Title: Protein levels in human bone marrow stromal cells before and after adipogenic or osteogenic differentiation in culture (1 to 136 of 1089)

Mesenchymal stromal cells were isolated from adult human bone marrow by plastic adherence and expanded in culture. Some were kept undifferentiated in growth medium. Others were induced for 14 days toward adipocytes, using rosiglitazone (a PPARγ agonist), insulin, dexamethasone and IBMX, or toward osteoblasts, using β-glycerophosphate, dexamethasone, vitamin C and vitamin D3. Each differentiated culture was derived from the same donors' cells as the undifferentiated ones.

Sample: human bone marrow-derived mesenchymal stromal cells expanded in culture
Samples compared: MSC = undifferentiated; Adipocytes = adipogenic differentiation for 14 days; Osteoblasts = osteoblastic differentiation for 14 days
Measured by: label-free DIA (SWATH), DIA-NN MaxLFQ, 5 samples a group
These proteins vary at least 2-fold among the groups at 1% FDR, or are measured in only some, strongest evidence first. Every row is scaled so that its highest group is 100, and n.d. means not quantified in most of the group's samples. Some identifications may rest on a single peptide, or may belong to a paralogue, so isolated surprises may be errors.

TMT1A – Thiol S-methyltransferase TMT1A [MSC = 3, Adipocytes = 100, Osteoblasts = 33]
GGT5 – Glutathione hydrolase 5 proenzyme [MSC = 3, Adipocytes = 100, Osteoblasts = 26]
DHCR24 – Delta(24)-sterol reductase [MSC = 3, Adipocytes = 100, Osteoblasts = 10]
EPHX1 – Epoxide hydrolase 1 [MSC = 10, Adipocytes = 100, Osteoblasts = 8]
COL3A1 – Collagen alpha-1(III) chain [MSC = 23, Adipocytes = 100, Osteoblasts = 5]
P4HA1 – Prolyl 4-hydroxylase subunit alpha-1 [MSC = 100, Adipocytes = 80, Osteoblasts = 11]
MEST – Mesoderm-specific transcript homolog protein [MSC = 100, Adipocytes = 84, Osteoblasts = 6]
ACSL1 – Long-chain-fatty-acid--CoA ligase 1 [MSC = 5, Adipocytes = 100, Osteoblasts = 8]
RETSAT – All-trans-retinol 13,14-reductase [MSC = 9, Adipocytes = 100, Osteoblasts = 11]
PLPP1 – Phospholipid phosphatase 1 [MSC = 14, Adipocytes = 100, Osteoblasts = 13]
DAB2 – Disabled homolog 2 [MSC = 100, Adipocytes = 8, Osteoblasts = 28]
COMP – Cartilage oligomeric matrix protein [MSC = 9, Adipocytes = 100, Osteoblasts = 29]
P4HA2 – Prolyl 4-hydroxylase subunit alpha-2 [MSC = 97, Adipocytes = 100, Osteoblasts = 12]
BGN – Biglycan [MSC = 17, Adipocytes = 9, Osteoblasts = 100]
LAMB1 – Laminin subunit beta-1 [MSC = 9, Adipocytes = 100, Osteoblasts = 28]
COL6A3 – Collagen alpha-3(VI) chain [MSC = 9, Adipocytes = 45, Osteoblasts = 100]
SLC44A1 – Choline transporter-like protein 1 [MSC = 15, Adipocytes = 100, Osteoblasts = 47]
NEK7 – Serine/threonine-protein kinase Nek7 [MSC = 100, Adipocytes = 11, Osteoblasts = 22]
WARS1 – Tryptophan--tRNA ligase, cytoplasmic [MSC = 100, Adipocytes = 15, Osteoblasts = 20]
SLC7A5 – Large neutral amino acids transporter small subunit 1 [MSC = 100, Adipocytes = 19, Osteoblasts = 11]
VCAN – Versican core protein [MSC = 9, Adipocytes = 100, Osteoblasts = 66]
ASNS – Asparagine synthetase [glutamine-hydrolyzing] [MSC = 100, Adipocytes = 14, Osteoblasts = 34]
FAP – Prolyl endopeptidase FAP [MSC = 100, Adipocytes = 12, Osteoblasts = 55]
ALDH2 – Aldehyde dehydrogenase, mitochondrial [MSC = 23, Adipocytes = 100, Osteoblasts = 14]
HSPA2 – Heat shock-related 70 kDa protein 2 [MSC = 11, Adipocytes = 100, Osteoblasts = 23]
PLOD2 – Procollagen-lysine,2-oxoglutarate 5-dioxygenase 2 [MSC = 100, Adipocytes = 58, Osteoblasts = 12]
DBT – Lipoamide acyltransferase component of branched-chain alpha-keto acid dehydrogenase complex, mitochondrial [MSC = 17, Adipocytes = 100, Osteoblasts = 25]
C11orf68 – UPF0696 protein C11orf68 [MSC = 78, Adipocytes = 19, Osteoblasts = 100]
STOM – Stomatin [MSC = 19, Adipocytes = 100, Osteoblasts = 12]
COL6A2 – Collagen alpha-2(VI) chain [MSC = 15, Adipocytes = 38, Osteoblasts = 100]
DCXR – L-xylulose reductase [MSC = 19, Adipocytes = 100, Osteoblasts = 23]
PC – Pyruvate carboxylase, mitochondrial [MSC = 23, Adipocytes = 100, Osteoblasts = 15]
PTX3 – Pentraxin-related protein PTX3 [MSC = 5, Adipocytes = 100, Osteoblasts = 9]
AKAP12 – A-kinase anchor protein 12 [MSC = 100, Adipocytes = 18, Osteoblasts = 15]
DPYSL3 – Dihydropyrimidinase-related protein 3 [MSC = 100, Adipocytes = 13, Osteoblasts = 37]
C3 – Complement C3 [MSC = 23, Adipocytes = 100, Osteoblasts = 14]
KRT18 – Keratin, type I cytoskeletal 18 [MSC = 100, Adipocytes = 29, Osteoblasts = 14]
ASPH – Aspartyl/asparaginyl beta-hydroxylase [MSC = 17, Adipocytes = 100, Osteoblasts = 46]
PCCA – Propionyl-CoA carboxylase alpha chain, mitochondrial [MSC = 19, Adipocytes = 100, Osteoblasts = 22]
TGM2 – Protein-glutamine gamma-glutamyltransferase 2 [MSC = 41, Adipocytes = 19, Osteoblasts = 100]
COL1A1 – Collagen alpha-1(I) chain [MSC = 100, Adipocytes = 59, Osteoblasts = 18]
GPC4 – Glypican-4 [MSC = 19, Adipocytes = 100, Osteoblasts = 18]
EZR – Ezrin [MSC = 100, Adipocytes = 22, Osteoblasts = 79]
CYB5R1 – NADH-cytochrome b5 reductase 1 [MSC = 27, Adipocytes = 100, Osteoblasts = 25]
CYB5A – Cytochrome b5 [MSC = 18, Adipocytes = 100, Osteoblasts = 34]
RBM3 – RNA-binding protein 3 [MSC = 81, Adipocytes = 20, Osteoblasts = 100]
SLC3A2 – Amino acid transporter heavy chain SLC3A2 [MSC = 100, Adipocytes = 38, Osteoblasts = 21]
PCCB – Propionyl-CoA carboxylase beta chain, mitochondrial [MSC = 18, Adipocytes = 100, Osteoblasts = 32]
CYP51A1 – Lanosterol 14-alpha demethylase [MSC = 18, Adipocytes = 100, Osteoblasts = 26]
TMEM245 – Transmembrane protein 245 [MSC = 19, Adipocytes = 100, Osteoblasts = 25]
SARS1 – Serine--tRNA ligase, cytoplasmic [MSC = 100, Adipocytes = 26, Osteoblasts = 89]
TNC – Tenascin [MSC = 14, Adipocytes = 100, Osteoblasts = 41]
FASN – Fatty acid synthase [MSC = 17, Adipocytes = 100, Osteoblasts = 20]
CORO2B – Coronin-2B [MSC = 100, Adipocytes = 42, Osteoblasts = 19]
NSFL1C – NSFL1 cofactor p47 [MSC = 100, Adipocytes = 22, Osteoblasts = 55]
PBXIP1 – Pre-B-cell leukemia transcription factor-interacting protein 1 [MSC = 41, Adipocytes = 100, Osteoblasts = 23]
SURF1 – Surfeit locus protein 1 [MSC = 22, Adipocytes = 100, Osteoblasts = 19]
AASS – Alpha-aminoadipic semialdehyde synthase, mitochondrial [MSC = 20, Adipocytes = 100, Osteoblasts = 28]
CRIP2 – Cysteine-rich protein 2 [MSC = 100, Adipocytes = 16, Osteoblasts = 61]
NASP – Nuclear autoantigenic sperm protein [MSC = 48, Adipocytes = 16, Osteoblasts = 100]
DIAPH1 – Protein diaphanous homolog 1 [MSC = 68, Adipocytes = 22, Osteoblasts = 100]
SLC25A12 – Electrogenic aspartate/glutamate antiporter SLC25A12, mitochondrial [MSC = 23, Adipocytes = 100, Osteoblasts = 41]
BSCL2 – Seipin [MSC = 17, Adipocytes = 100, Osteoblasts = 30]
FHL2 – Four and a half LIM domains protein 2 [MSC = 100, Adipocytes = 21, Osteoblasts = 39]
GMPS – GMP synthase [glutamine-hydrolyzing] [MSC = 63, Adipocytes = 19, Osteoblasts = 100]
YWHAH – 14-3-3 protein eta [MSC = 100, Adipocytes = 29, Osteoblasts = 89]
COL4A1 – Collagen alpha-1(IV) chain [MSC = 15, Adipocytes = 100, Osteoblasts = 25]
PHGDH – D-3-phosphoglycerate dehydrogenase [MSC = 100, Adipocytes = 27, Osteoblasts = 36]
FBLN2 – Fibulin-2 [MSC = 14, Adipocytes = 27, Osteoblasts = 100]
SLC25A13 – Electrogenic aspartate/glutamate antiporter SLC25A13, mitochondrial [MSC = 22, Adipocytes = 100, Osteoblasts = 59]
KRT8 – Keratin, type II cytoskeletal 8 [MSC = 100, Adipocytes = 53, Osteoblasts = 17]
PCNA – Proliferating cell nuclear antigen [MSC = 39, Adipocytes = 17, Osteoblasts = 100]
ARHGEF2 – Rho guanine nucleotide exchange factor 2 [MSC = 100, Adipocytes = 26, Osteoblasts = 22]
FAM162A – Protein FAM162A [MSC = 23, Adipocytes = 100, Osteoblasts = 23]
CPPED1 – Serine/threonine-protein phosphatase CPPED1 [MSC = 40, Adipocytes = 23, Osteoblasts = 100]
RDH10 – Retinol dehydrogenase 10 [MSC = 100, Adipocytes = 30, Osteoblasts = 17]
CARS1 – Cysteine--tRNA ligase, cytoplasmic [MSC = 100, Adipocytes = 25, Osteoblasts = 50]
STAT1 – Signal transducer and activator of transcription 1-alpha/beta [MSC = 100, Adipocytes = 17, Osteoblasts = 46]
PSAT1 – Phosphoserine aminotransferase [MSC = 100, Adipocytes = 30, Osteoblasts = 26]
UGDH – UDP-glucose 6-dehydrogenase [MSC = 77, Adipocytes = 30, Osteoblasts = 100]
MAP4 – Microtubule-associated protein 4 [MSC = 100, Adipocytes = 21, Osteoblasts = 47]
PVR – Poliovirus receptor [MSC = 100, Adipocytes = 39, Osteoblasts = 22]
AARS1 – Alanine--tRNA ligase, cytoplasmic [MSC = 100, Adipocytes = 25, Osteoblasts = 47]
DCN – Decorin [MSC = 21, Adipocytes = 28, Osteoblasts = 100]
CAT – Catalase [MSC = 22, Adipocytes = 100, Osteoblasts = 22]
RPA2 – Replication protein A 32 kDa subunit [MSC = 55, Adipocytes = 23, Osteoblasts = 100]
NAGK – N-acetyl-D-glucosamine kinase [MSC = 73, Adipocytes = 28, Osteoblasts = 100]
NUDC – Nuclear migration protein nudC [MSC = 100, Adipocytes = 25, Osteoblasts = 85]
ALDH3A2 – Aldehyde dehydrogenase family 3 member A2 [MSC = 27, Adipocytes = 100, Osteoblasts = 24]
H1-5 – Histone H1.5 [MSC = 18, Adipocytes = 22, Osteoblasts = 100]
PNP – Purine nucleoside phosphorylase [MSC = 79, Adipocytes = 29, Osteoblasts = 100]
COL6A1 – Collagen alpha-1(VI) chain [MSC = 23, Adipocytes = 68, Osteoblasts = 100]
EMILIN1 – EMILIN-1 [MSC = 24, Adipocytes = 66, Osteoblasts = 100]
NIBAN1 – Protein Niban 1 [MSC = 100, Adipocytes = 15, Osteoblasts = 14]
MTCH1 – Mitochondrial carrier homolog 1 [MSC = 25, Adipocytes = 100, Osteoblasts = 37]
ALDH6A1 – Methylmalonate-semialdehyde/malonate-semialdehyde dehydrogenase [acylating], mitochondrial [MSC = 28, Adipocytes = 100, Osteoblasts = 36]
AGA – N(4)-(beta-N-acetylglucosaminyl)-L-asparaginase [MSC = 100, Adipocytes = 20, Osteoblasts = 34]
AFAP1 – Actin filament-associated protein 1 [MSC = 100, Adipocytes = 24, Osteoblasts = 46]
HSD17B11 – Estradiol 17-beta-dehydrogenase 11 [MSC = 24, Adipocytes = 100, Osteoblasts = 63]
SERPINB6 – Serpin B6 [MSC = 100, Adipocytes = 26, Osteoblasts = 94]
HACD2 – Very-long-chain (3R)-3-hydroxyacyl-CoA dehydratase 2 [MSC = 21, Adipocytes = 100, Osteoblasts = 37]
AK3 – GTP:AMP phosphotransferase AK3, mitochondrial [MSC = 50, Adipocytes = 100, Osteoblasts = 29]
FUCA1 – Tissue alpha-L-fucosidase [MSC = 100, Adipocytes = 23, Osteoblasts = 22]
WFS1 – Wolframin [MSC = 29, Adipocytes = 100, Osteoblasts = 25]
UBQLN1 – Ubiquilin-1 [MSC = 100, Adipocytes = 25, Osteoblasts = 81]
PCK2 – Phosphoenolpyruvate carboxykinase [GTP], mitochondrial [MSC = 100, Adipocytes = 98, Osteoblasts = 31]
HDGF – Hepatoma-derived growth factor [MSC = 100, Adipocytes = 23, Osteoblasts = 78]
LMCD1 – LIM and cysteine-rich domains protein 1 [MSC = 100, Adipocytes = 13, Osteoblasts = 62]
SCARB2 – Lysosome membrane protein 2 [MSC = 40, Adipocytes = 100, Osteoblasts = 30]
GLRX3 – Glutaredoxin-3 [MSC = 82, Adipocytes = 28, Osteoblasts = 100]
MTCH2 – Mitochondrial carrier homolog 2 [MSC = 29, Adipocytes = 100, Osteoblasts = 36]
RANBP1 – Ran-specific GTPase-activating protein [MSC = 89, Adipocytes = 31, Osteoblasts = 100]
AFG3L2 – Mitochondrial inner membrane m-AAA protease component AFG3L2 [MSC = 28, Adipocytes = 100, Osteoblasts = 42]
BCKDK – Branched-chain alpha-ketoacid dehydrogenase kinase [MSC = 21, Adipocytes = 100, Osteoblasts = 52]
COA3 – Cytochrome c oxidase assembly factor 3 homolog, mitochondrial [MSC = 28, Adipocytes = 100, Osteoblasts = 29]
MT-ND6 – NADH-ubiquinone oxidoreductase chain 6 [MSC = 22, Adipocytes = 100, Osteoblasts = 39]
SAE1 – SUMO-activating enzyme subunit 1 [MSC = 91, Adipocytes = 24, Osteoblasts = 100]
PTPRG – Receptor-type tyrosine-protein phosphatase gamma [MSC = 30, Adipocytes = 100, Osteoblasts = 25]
IFI16 – Gamma-interferon-inducible protein 16 [MSC = 100, Adipocytes = 24, Osteoblasts = 86]
TMEM70 – Transmembrane protein 70, mitochondrial [MSC = 26, Adipocytes = 100, Osteoblasts = 29]
TECR – Very-long-chain enoyl-CoA reductase [MSC = 30, Adipocytes = 100, Osteoblasts = 44]
PLGRKT – Plasminogen receptor (KT) [MSC = 22, Adipocytes = 100, Osteoblasts = 24]
ACADS – Short-chain specific acyl-CoA dehydrogenase, mitochondrial [MSC = 18, Adipocytes = 100, Osteoblasts = 29]
PLIN3 – Perilipin-3 [MSC = 100, Adipocytes = 27, Osteoblasts = 64]
CAPG – Macrophage-capping protein [MSC = 38, Adipocytes = 24, Osteoblasts = 100]
DHCR7 – 7-dehydrocholesterol reductase [MSC = 27, Adipocytes = 100, Osteoblasts = 21]
XPOT – Exportin-T [MSC = 100, Adipocytes = 32, Osteoblasts = 64]
MT-ND4 – NADH-ubiquinone oxidoreductase chain 4 [MSC = 21, Adipocytes = 100, Osteoblasts = 41]
PDGFRA – Platelet-derived growth factor receptor alpha [MSC = 30, Adipocytes = 100, Osteoblasts = 66]
TBCB – Tubulin-folding cofactor B [MSC = 73, Adipocytes = 29, Osteoblasts = 100]
NDUFA9 – NADH dehydrogenase [ubiquinone] 1 alpha subcomplex subunit 9, mitochondrial [MSC = 30, Adipocytes = 100, Osteoblasts = 49]
MPC2 – Mitochondrial pyruvate carrier 2 [MSC = 23, Adipocytes = 100, Osteoblasts = 32]
ADD1 – Alpha-adducin [MSC = 100, Adipocytes = 28, Osteoblasts = 64]
ATAD1 – Outer mitochondrial transmembrane helix translocase [MSC = 28, Adipocytes = 100, Osteoblasts = 28]
NNT – NAD(P) transhydrogenase, mitochondrial [MSC = 33, Adipocytes = 100, Osteoblasts = 50]
CPT2 – Carnitine O-palmitoyltransferase 2, mitochondrial [MSC = 29, Adipocytes = 100, Osteoblasts = 38]

Enzymes of lipid handling, including ACSL1, RETSAT, PLPP1 and DHCR24, are highest after adipogenic induction, in keeping with PPARγ-driven adipogenesis. Biglycan and collagen VI chains peak after osteogenic induction. The amino acid transporter SLC7A5, asparagine synthetase and tryptophanyl-tRNA ligase are highest in the undifferentiated cells, which may partly reflect their different medium, since each group was grown in its own culture medium and in vitro differentiation yields mixed cell populations.